Protein levels in cultured rat cortical neurons after Staufen2 or Pumilio2 knockdown

Rat cortical neurons in culture were transduced with lentivirus carrying a control shRNA or an shRNA against either Staufen2 or Pumilio2. Both are neuronal RNA-binding proteins. Staufen2 binds double-stranded RNA structures and helps transport and stabilise mRNAs in dendrites. Pumilio2 binds Pumilio response elements in 3′ untranslated regions and is usually described as a translational repressor. In this study, however, loss of Pumilio2 mainly reduced translation and protein levels, including those of GABAergic synaptic components such as gephyrin, indicating that it activates expression of many targets.

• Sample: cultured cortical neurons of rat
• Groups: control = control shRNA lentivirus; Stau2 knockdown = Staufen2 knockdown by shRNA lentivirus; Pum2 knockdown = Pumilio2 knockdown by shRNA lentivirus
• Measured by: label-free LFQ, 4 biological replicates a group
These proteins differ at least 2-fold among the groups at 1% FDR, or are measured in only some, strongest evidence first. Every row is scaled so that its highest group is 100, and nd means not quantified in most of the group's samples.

Stau2: control = 98, Stau2 knockdown = 26, Pum2 knockdown = 100; Gbp2: control = 29, Stau2 knockdown = nd, Pum2 knockdown = 100; Stat2: control = nd, Stau2 knockdown = 40, Pum2 knockdown = 100; Cplx1: control = 100, Stau2 knockdown = 43, Pum2 knockdown = 82; Gad1: control = 100, Stau2 knockdown = 74, Pum2 knockdown = 46; Bmerb1: control = 95, Stau2 knockdown = 46, Pum2 knockdown = 100; Ybx3: control = 100, Stau2 knockdown = 49, Pum2 knockdown = 92; Plekhd1: control = 55, Stau2 knockdown = 100, Pum2 knockdown = 46; Stat1: control = 49, Stau2 knockdown = 57, Pum2 knockdown = 100; Elovl4: control = 100, Stau2 knockdown = 49, Pum2 knockdown = 76.

Staufen2 itself is lowest in the Staufen2 knockdown, confirming the depletion. Interferon-response proteins (Stat1, Stat2, Gbp2) are highest in the Pumilio2 knockdown. This may reflect an innate immune reaction to that particular shRNA or virus rather than loss of Pumilio2 itself; the GABA-synthesising enzyme Gad1 is lowest in the same group.